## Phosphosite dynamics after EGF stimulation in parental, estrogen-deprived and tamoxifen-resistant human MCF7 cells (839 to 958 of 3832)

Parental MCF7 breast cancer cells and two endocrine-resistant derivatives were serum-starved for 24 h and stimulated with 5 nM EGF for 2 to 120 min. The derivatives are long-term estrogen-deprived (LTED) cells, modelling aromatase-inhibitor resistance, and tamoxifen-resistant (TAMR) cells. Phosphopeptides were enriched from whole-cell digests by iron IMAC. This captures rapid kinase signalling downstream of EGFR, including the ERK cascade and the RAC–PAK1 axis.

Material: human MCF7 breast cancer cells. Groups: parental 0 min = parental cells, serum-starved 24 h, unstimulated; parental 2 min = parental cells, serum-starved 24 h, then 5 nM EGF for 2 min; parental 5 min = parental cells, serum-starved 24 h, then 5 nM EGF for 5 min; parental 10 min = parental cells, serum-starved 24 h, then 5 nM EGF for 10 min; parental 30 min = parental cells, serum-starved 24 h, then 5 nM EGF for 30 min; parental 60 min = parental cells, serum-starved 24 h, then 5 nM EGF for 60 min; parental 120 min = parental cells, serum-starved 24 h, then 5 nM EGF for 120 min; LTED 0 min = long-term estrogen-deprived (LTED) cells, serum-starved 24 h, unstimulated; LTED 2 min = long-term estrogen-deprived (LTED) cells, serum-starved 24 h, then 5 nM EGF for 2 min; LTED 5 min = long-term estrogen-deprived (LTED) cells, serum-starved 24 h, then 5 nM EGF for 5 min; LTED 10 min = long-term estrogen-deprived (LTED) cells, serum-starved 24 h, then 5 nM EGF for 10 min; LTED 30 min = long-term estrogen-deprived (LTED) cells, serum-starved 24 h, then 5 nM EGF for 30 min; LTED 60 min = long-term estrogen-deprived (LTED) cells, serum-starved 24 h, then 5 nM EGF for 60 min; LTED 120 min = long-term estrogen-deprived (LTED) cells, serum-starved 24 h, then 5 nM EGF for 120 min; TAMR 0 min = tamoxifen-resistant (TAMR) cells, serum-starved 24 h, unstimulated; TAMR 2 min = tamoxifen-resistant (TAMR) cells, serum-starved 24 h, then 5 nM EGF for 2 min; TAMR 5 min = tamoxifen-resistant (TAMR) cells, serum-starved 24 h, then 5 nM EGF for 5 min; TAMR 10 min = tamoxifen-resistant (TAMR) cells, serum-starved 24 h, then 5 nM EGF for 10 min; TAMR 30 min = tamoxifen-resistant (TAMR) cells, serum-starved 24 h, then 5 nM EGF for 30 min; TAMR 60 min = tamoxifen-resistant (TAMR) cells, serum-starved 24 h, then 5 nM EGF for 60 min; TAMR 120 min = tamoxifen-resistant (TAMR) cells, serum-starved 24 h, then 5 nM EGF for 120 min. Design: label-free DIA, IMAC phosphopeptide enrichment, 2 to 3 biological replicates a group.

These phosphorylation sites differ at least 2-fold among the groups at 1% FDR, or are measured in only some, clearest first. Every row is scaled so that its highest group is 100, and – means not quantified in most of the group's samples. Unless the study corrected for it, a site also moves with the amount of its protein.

gene	site	protein id	protein name	parental 0 min	parental 2 min	parental 5 min	parental 10 min	parental 30 min	parental 60 min	parental 120 min	LTED 0 min	LTED 2 min	LTED 5 min	LTED 10 min	LTED 30 min	LTED 60 min	LTED 120 min	TAMR 0 min	TAMR 2 min	TAMR 5 min	TAMR 10 min	TAMR 30 min	TAMR 60 min	TAMR 120 min
MLXIP	S9	Q9HAP2	MLX-interacting protein	80	100	76	67	77	100	85	49	61	47	48	58	59	67	42	14	14	22	35	32	42
UBR4	S362	Q5T4S7	E3 ubiquitin-protein ligase UBR4	–	–	18	47	30	23	10	7	9	21	36	40	51	20	–	13	59	81	100	80	44
SYTL3	S185	Q4VX76	Synaptotagmin-like protein 3	14	12	–	17	–	19	19	93	87	81	91	76	91	100	–	–	–	–	–	–	–
FHOD1	S498	Q9Y613	FH1/FH2 domain-containing protein 1	21	29	91	86	33	20	22	16	34	75	100	52	46	19	–	16	19	21	13	11	7
TACC2	S269	O95359	Transforming acidic coiled-coil-containing protein 2	82	81	80	93	78	90	100	–	9	–	–	6	9	6	–	–	–	–	–	–	–
MPLKIP	S133	Q8TAP9	M-phase-specific PLK1-interacting protein	20	10	17	27	28	21	23	32	25	45	51	75	60	43	36	73	89	62	100	84	80
ITPR1	S1598	Q14643	Inositol 1,4,5-trisphosphate-gated calcium channel ITPR1	–	–	–	–	–	–	–	80	81	78	84	100	94	100	–	8	7	–	8	9	8
ABI2	S196	Q9NYB9	Abl interactor 2	60	89	9	69	9	77	80	76	100	76	74	75	67	83	5	3	2	30	3	4	5
AKAP11	S18	Q9UKA4	A-kinase anchor protein 11	25	36	41	68	74	53	40	41	43	52	79	98	100	93	16	23	52	40	58	51	34
FASN	S1411	P49327	Fatty acid synthase	27	25	29	28	30	30	28	67	71	74	75	78	87	100	26	24	25	28	33	34	33
NAB2	S162	Q15742	NGFI-A-binding protein 2	45	56	80	100	90	69	59	17	22	38	49	41	38	35	12	22	33	30	25	21	18
TPD52L1	S86	Q16890	Tumor protein D53	16	53	31	39	21	25	18	9	10	6	28	18	12	–	55	69	72	91	100	81	46
FLNA	T2336	P21333	Filamin-A	4	–	–	–	–	3	–	57	52	61	74	71	63	61	64	96	76	85	100	63	59
ARHGAP17	S484	Q68EM7	Rho GTPase-activating protein 17	10	14	17	9	7	9	9	42	81	100	48	49	56	43	50	87	85	46	41	32	35
LMNA	S423	P02545	Prelamin-A/C	7	9	13	28	45	45	38	17	22	24	43	59	100	78	–	17	31	30	96	50	36
MAP3K11	S548	Q16584	Mitogen-activated protein kinase kinase kinase 11	74	74	82	89	100	89	72	74	89	63	87	78	74	75	29	15	27	28	29	34	32
ITPKB	S204	P27987	Inositol-trisphosphate 3-kinase B	15	12	17	19	23	43	25	65	100	78	83	86	85	80	16	27	38	43	50	39	52
AP3D1	S658	O14617	AP-3 complex subunit delta-1	15	18	42	53	22	18	16	20	19	39	73	47	36	28	20	36	74	100	60	43	26
SUGP2	S315	Q8IX01	SURP and G-patch domain-containing protein 2	79	63	60	67	66	62	82	16	11	26	27	18	13	14	48	88	94	100	69	57	47
EVPL	S2025	Q92817	Envoplakin	96	91	84	85	86	96	100	30	35	25	29	25	30	31	35	13	9	27	27	31	35
ARHGEF11	S556	O15085	Rho guanine nucleotide exchange factor 11	8	13	55	64	35	16	10	23	32	71	100	72	69	35	8	20	54	61	42	25	15
EPS8	S685	Q12929	Epidermal growth factor receptor kinase substrate 8	26	29	36	21	21	24	20	41	78	100	64	55	53	44	16	51	43	20	14	11	16
ARHGEF2	S886	Q92974	Rho guanine nucleotide exchange factor 2	14	17	23	16	17	21	23	21	27	30	23	19	22	24	52	100	92	66	61	55	56
PHLDB1	S404	Q86UU1	Pleckstrin homology-like domain family B member 1	83	100	60	65	92	98	90	22	15	17	5	22	2	9	–	–	–	–	–	–	–
C1orf21	S95	Q9H246	Uncharacterized protein C1orf21	100	79	95	100	95	97	80	17	14	13	22	21	14	11	–	–	–	–	–	–	–
MARCKS	T143	P29966	Myristoylated alanine-rich C-kinase substrate	16	17	11	11	14	14	12	84	76	80	100	86	69	76	–	–	–	–	–	–	–
TMOD3	S25	Q9NYL9	Tropomodulin-3	20	15	15	14	14	14	15	62	96	91	100	89	85	91	28	16	16	18	14	19	20
AHNAK	S4540	Q09666	Neuroblast differentiation-associated protein AHNAK	16	15	12	12	14	19	15	93	81	48	65	67	74	100	–	–	–	–	–	–	–
ITPKA	S20	P23677	Inositol-trisphosphate 3-kinase A	62	100	31	34	47	47	71	13	4	13	4	9	12	4	26	11	13	23	25	17	41
SYTL2	S571	Q9HCH5	Synaptotagmin-like protein 2	27	27	26	26	27	31	24	96	97	88	90	84	100	92	49	43	42	50	49	46	57
AHNAK	S5752	Q09666	Neuroblast differentiation-associated protein AHNAK	67	87	100	68	38	43	31	29	68	78	31	29	28	26	11	15	22	9	10	7	7
NUFIP2	S692	Q7Z417	FMR1-interacting protein NUFIP2	21	21	10	25	17	20	21	20	19	18	15	18	16	18	100	76	56	64	89	100	93
PJA1	S265	Q8NG27	E3 ubiquitin-protein ligase Praja-1	42	57	100	100	53	46	38	50	77	99	94	89	77	61	–	16	31	–	11	–	–
POF1B	S76	Q8WVV4	Protein POF1B	24	35	98	100	37	35	25	–	–	–	6	–	–	–	–	–	–	–	–	–	–
VAPB	S156	O95292	Vesicle-associated membrane protein-associated protein B/C	16	–	45	26	18	13	17	63	72	84	100	85	92	82	26	44	62	72	35	29	23
FLYWCH1	S503	Q4VC44	FLYWCH-type zinc finger-containing protein 1	39	21	37	41	34	35	28	74	84	84	100	51	52	49	18	11	18	9	10	12	26
MTFR1L	S103	Q9H019	Mitochondrial fission regulator 1-like	–	–	–	5	5	6	–	25	27	31	17	27	24	23	53	100	46	57	43	69	69
STK17A	S28	Q9UEE5	Serine/threonine-protein kinase 17A	91	92	86	79	100	94	96	71	69	65	71	78	74	82	22	16	25	27	22	19	39
TBC1D4	S591	O60343	TBC1 domain family member 4	92	53	–	34	70	99	100	38	28	11	3	28	18	24	90	21	–	9	–	34	37
BNIPL	S88	Q7Z465	Bcl-2/adenovirus E1B 19 kDa-interacting protein 2-like protein	100	91	70	66	85	91	87	28	–	27	–	16	19	26	13	–	–	–	–	–	–
MARCKS	S147	P29966	Myristoylated alanine-rich C-kinase substrate	–	–	–	–	–	14	28	–	77	–	–	61	81	100	–	5	6	2	–	–	–
ERF	Y116	P50548	ETS domain-containing transcription factor ERF	–	54	82	34	6	7	4	35	78	88	100	67	63	11	5	65	93	72	59	29	21
PPL	S887	O60437	Periplakin	7	8	11	9	–	8	–	32	31	48	39	38	28	19	62	100	89	84	79	69	51
DMXL2	S1400	Q8TDJ6	DmX-like protein 2	13	–	12	18	–	14	–	85	65	98	100	85	89	66	–	14	12	–	–	–	–
LRRFIP1	S768	Q32MZ4	Leucine-rich repeat flightless-interacting protein 1	43	42	38	37	44	41	41	28	26	28	28	25	27	30	100	82	78	74	70	90	85
MIIP	S303	Q5JXC2	Migration and invasion-inhibitory protein	78	64	69	66	71	70	72	100	89	86	91	78	87	93	27	21	26	30	26	24	18
FARP1	T24	Q9Y4F1	FERM, ARHGEF and pleckstrin domain-containing protein 1	9	13	14	9	10	16	12	59	73	67	100	81	82	84	41	32	58	46	51	52	36
MDC1	S108	Q14676	Mediator of DNA damage checkpoint protein 1	32	30	31	34	26	27	33	39	40	40	38	44	42	45	100	87	76	88	91	94	88
MAGED2	S247	Q9UNF1	Melanoma-associated antigen D2	60	71	60	62	58	62	54	100	96	86	93	88	90	92	21	17	17	13	15	14	12
MACF1	S3927	Q9UPN3	Microtubule-actin cross-linking factor 1, isoforms 1/2/3/4/5	19	21	19	20	19	23	18	86	97	89	83	86	83	100	44	46	30	36	38	42	39
ARHGAP11A	S285	Q6P4F7	Rho GTPase-activating protein 11A	31	41	53	59	47	38	36	46	46	90	100	95	91	77	14	17	23	25	20	21	16
PPP1R12A	S507	O14974	Protein phosphatase 1 regulatory subunit 12A	–	–	15	9	–	–	–	3	13	59	37	18	12	–	–	23	100	66	26	20	12
H4C1	S48	P62805	Histone H4	17	19	16	13	18	17	16	84	83	81	75	77	87	100	76	87	68	67	63	67	67
RPS6KB1	S427	P23443	Ribosomal protein S6 kinase beta-1	16	35	47	100	54	31	30	16	17	31	64	53	45	34	17	31	54	73	63	46	26
RBM33	S973	Q96EV2	RNA-binding protein 33	–	4	7	8	9	7	–	–	–	4	–	10	9	8	11	45	100	19	31	29	15
MADD	S818	Q8WXG6	MAP kinase-activating death domain protein	–	21	53	68	–	–	–	7	12	43	41	44	19	10	–	27	88	100	43	31	23
H4C1	T81	P62805	Histone H4	26	25	24	23	25	25	22	76	95	78	80	82	100	81	74	74	76	66	76	75	91
DOCK10	S1318	Q96BY6	Dedicator of cytokinesis protein 10	14	–	15	10	–	9	5	82	100	88	87	87	94	79	–	–	–	–	–	–	–
DHX36	S161	Q9H2U1	ATP-dependent DNA/RNA helicase DHX36	–	3	47	40	–	–	–	9	–	40	96	71	39	21	5	25	87	100	57	19	–
POF1B	S98	Q8WVV4	Protein POF1B	16	21	75	100	46	24	–	–	–	5	7	–	–	–	–	–	–	–	–	–	–
RCN1	S80	Q15293	Reticulocalbin-1	–	–	–	–	–	–	–	83	91	82	82	58	89	100	15	13	13	14	14	17	15
DOCK7	S452	Q96N67	Dedicator of cytokinesis protein 7	13	21	18	15	16	13	15	16	11	9	10	10	12	11	24	68	100	35	29	22	19
JADE2	S9	Q9NQC1	E3 ubiquitin-protein ligase Jade-2	39	41	63	73	31	22	30	–	–	21	24	9	–	–	23	74	100	52	–	–	–
TSC22D4	S306	Q9Y3Q8	TSC22 domain family protein 4	29	23	33	26	38	36	34	86	87	99	79	88	100	93	28	29	28	24	29	28	31
SNTB1	S87	Q13884	Beta-1-syntrophin	87	85	80	97	77	100	85	–	–	–	9	–	4	–	–	6	–	–	–	–	–
SLC43A2	S274	Q8N370	Large neutral amino acids transporter small subunit 4	4	3	3	3	3	3	3	27	40	83	9	9	9	36	12	53	16	12	9	10	100
DSN1	S331	Q9H410	Kinetochore-associated protein DSN1 homolog	85	84	79	73	75	69	67	100	86	71	75	76	72	80	25	37	32	28	25	16	18
NUCB2	S124	P80303	Nucleobindin-2	–	–	–	–	–	–	–	90	86	100	99	83	87	87	16	16	25	15	13	16	26
GIPC1	T104	O14908	PDZ domain-containing protein GIPC1	10	–	–	10	–	12	8	83	47	62	98	83	97	100	20	–	–	20	19	20	20
EVL	S369	Q9UI08	Ena/VASP-like protein	89	100	85	96	98	89	86	86	98	82	83	94	93	82	21	21	15	24	31	29	30
TAOK2	S9	Q9UL54	Serine/threonine-protein kinase TAO2	22	18	18	20	16	17	19	53	33	46	43	46	45	33	24	82	100	20	13	13	16
SLAIN2	S377	Q9P270	SLAIN motif-containing protein 2	88	79	71	90	76	86	100	51	41	40	40	48	50	42	30	11	14	20	16	20	29
STARD13	S411	Q9Y3M8	StAR-related lipid transfer protein 13	100	67	68	71	56	75	79	27	3	22	4	2	21	28	44	24	28	23	39	36	33
MON2	S205	Q7Z3U7	Protein MON2 homolog	20	28	31	29	25	23	25	74	67	88	100	95	94	78	39	59	81	56	59	53	38
ARK2N	S66	Q96B23	Protein ARK2N	21	22	27	61	66	46	39	16	17	28	38	48	40	33	39	67	74	89	100	92	66
EIF3B	S119	P55884	Eukaryotic translation initiation factor 3 subunit B	90	88	97	74	89	100	95	63	65	94	83	69	76	76	8	21	10	18	5	5	26
DDX21	S13	Q9NR30	Nucleolar RNA helicase 2	27	33	29	30	26	26	21	13	13	14	13	13	6	15	100	99	66	52	58	58	51
HNRNPA2B1	S259	P22626	Heterogeneous nuclear ribonucleoproteins A2/B1	73	80	71	52	57	72	62	83	82	72	94	76	99	100	16	20	44	21	28	23	21
CNNM4	S660	Q6P4Q7	Metal transporter CNNM4	13	9	18	8	8	11	14	14	15	18	15	14	15	10	32	100	79	50	46	50	50
AHNAK	S93	Q09666	Neuroblast differentiation-associated protein AHNAK	70	73	87	100	97	92	81	69	62	67	76	84	75	61	21	11	16	23	24	28	19
DDX21	S121	Q9NR30	Nucleolar RNA helicase 2	55	56	49	48	48	43	41	29	28	24	24	24	23	23	100	82	76	65	78	87	74
MPRIP	S619	Q6WCQ1	Myosin phosphatase Rho-interacting protein	22	16	39	86	83	67	53	45	20	41	56	100	89	93	7	25	45	62	81	63	63
AHNAK	S5332	Q09666	Neuroblast differentiation-associated protein AHNAK	89	98	81	71	80	79	77	75	75	73	100	91	73	84	36	21	17	18	24	37	29
ACACA	S25	Q13085	Acetyl-CoA carboxylase 1	16	20	29	21	20	20	19	89	75	100	88	71	68	87	7	16	27	–	14	17	14
PLEKHG3	S76	A1L390	Pleckstrin homology domain-containing family G member 3	67	81	75	74	77	74	68	65	86	91	100	83	78	90	30	9	18	34	28	28	23
TMEM132A	S529	Q24JP5	Transmembrane protein 132A	–	–	–	2	–	–	–	70	76	63	52	56	52	57	67	40	100	51	71	58	50
AMOTL2	S183	Q9Y2J4	Angiomotin-like protein 2	73	79	56	70	72	68	96	90	93	93	79	100	73	99	21	6	11	10	15	16	–
UBE2O	S401	Q9C0C9	(E3-independent) E2 ubiquitin-conjugating enzyme	72	100	90	74	86	87	98	63	50	52	62	59	58	51	36	24	21	37	31	34	38
FOXP4	S291	Q8IVH2	Forkhead box protein P4	4	16	11	52	55	24	26	26	28	57	100	65	63	41	6	17	68	57	14	49	25
EHBP1	S1058	Q8NDI1	EH domain-binding protein 1	5	7	43	52	64	25	32	12	11	60	67	65	35	31	9	18	56	75	69	100	52
DOCK7	S1383	Q96N67	Dedicator of cytokinesis protein 7	55	59	52	63	48	50	48	31	28	30	32	30	27	27	89	83	100	71	81	86	66
NPAT	S1296	Q14207	Protein NPAT	17	16	30	72	56	–	21	–	12	52	97	78	40	10	17	42	93	89	100	42	23
GORASP2	T222	Q9H8Y8	Golgi reassembly-stacking protein 2	7	9	19	28	28	15	11	24	24	39	67	100	80	46	18	80	87	58	86	53	23
TTN	S25718	Q8WZ42	Titin	32	19	20	21	27	32	35	24	22	19	18	21	20	30	63	100	90	67	50	47	62
ABL1	S718	P00519	Tyrosine-protein kinase ABL1	18	13	47	23	16	19	16	20	21	47	42	28	26	15	54	80	100	78	52	44	41
GORASP2	T225	Q9H8Y8	Golgi reassembly-stacking protein 2	7	9	19	28	28	15	11	24	24	39	67	100	80	46	18	80	87	58	86	53	23
SYTL2	S562	Q9HCH5	Synaptotagmin-like protein 2	20	–	15	17	17	21	20	88	91	68	88	70	86	100	31	22	17	32	36	36	41
CNNM3	S467	Q8NE01	Metal transporter CNNM3	11	–	3	13	7	–	–	37	28	24	31	23	33	24	27	77	100	27	15	20	17
ATF7IP	S559	Q6VMQ6	Activating transcription factor 7-interacting protein 1	18	23	32	61	64	56	45	19	23	25	32	39	35	30	52	70	82	93	100	95	83
PRRC2C	T2682	Q9Y520	Protein PRRC2C	100	91	80	79	77	95	91	79	69	65	65	70	68	82	18	7	11	10	23	28	27
CDC25B	S160	P30305	M-phase inducer phosphatase 2	85	84	86	80	75	97	92	93	100	89	88	80	69	91	34	39	31	30	27	19	22
ARFGAP1	S150	Q8N6T3	ADP-ribosylation factor GTPase-activating protein 1	10	13	17	10	–	–	–	17	–	35	30	20	16	16	27	57	100	52	41	36	30
JMY	S115	Q8N9B5	Junction-mediating and -regulatory protein	86	88	90	81	85	100	93	35	27	32	18	32	13	29	19	–	9	8	20	–	8
CCDC125	S58	Q86Z20	Coiled-coil domain-containing protein 125	87	58	94	86	88	100	98	37	37	36	37	27	49	33	25	14	24	10	18	–	6
MARK2	S409	Q7KZI7	Serine/threonine-protein kinase MARK2	27	26	48	27	22	27	28	35	42	57	42	37	34	28	61	73	95	100	66	56	62
KRT19	S40	P08727	Keratin, type I cytoskeletal 19	80	65	60	80	63	91	100	29	43	35	21	33	23	44	24	24	18	12	15	24	18
LIMA1	S225	Q9UHB6	LIM domain and actin-binding protein 1	10	11	16	19	14	15	12	24	28	40	47	51	38	35	36	53	75	100	95	79	58
KTI12	S200	Q96EK9	Protein KTI12 homolog	21	21	19	–	21	20	22	54	48	49	53	50	49	57	93	100	63	91	79	89	90
ACLY	S1100	P53396	ATP-citrate synthase	3	–	–	–	5	–	4	88	100	89	76	87	93	85	23	23	12	40	35	13	39
LEO1	S154	Q8WVC0	RNA polymerase-associated protein LEO1	12	11	13	14	20	16	18	84	100	82	55	78	51	62	10	32	14	12	22	20	26
AKAP11	S1580	Q9UKA4	A-kinase anchor protein 11	58	67	73	76	81	62	56	62	58	68	98	100	98	78	13	11	19	24	24	28	22
ACACA	S29	Q13085	Acetyl-CoA carboxylase 1	34	28	21	24	28	29	27	100	87	71	56	89	91	91	23	18	13	15	22	26	26
AFDN	S1275	P55196	Afadin	97	77	82	80	100	100	96	93	76	53	77	75	81	98	84	20	15	60	72	68	71
LMO7	S116	Q8WWI1	LIM domain only protein 7	12	15	18	16	7	14	12	29	54	90	58	49	49	40	21	73	100	100	86	65	45
ABCC5	S60	O15440	ATP-binding cassette sub-family C member 5	12	–	–	–	8	11	10	34	31	43	23	57	61	28	100	79	47	80	84	82	98
SLC12A6	S1064	Q9UHW9	Solute carrier family 12 member 6	16	16	24	23	23	27	22	80	76	71	77	72	100	89	30	18	24	33	38	41	45
ELP1	S471	O95163	Elongator complex protein 1	–	26	20	26	20	21	23	84	88	79	87	90	100	82	–	–	–	10	–	9	12
ANKFY1	S861	Q9P2R3	Rabankyrin-5	23	23	21	24	17	20	25	61	67	72	62	64	71	64	100	69	90	89	87	90	96
MICALL2	S249	Q8IY33	MICAL-like protein 2	91	100	83	83	92	87	79	50	60	48	46	45	48	55	9	4	–	–	–	8	–
BET1	S50	O15155	BET1 homolog	13	12	14	11	10	8	9	19	12	13	10	9	9	11	12	71	100	11	6	5	7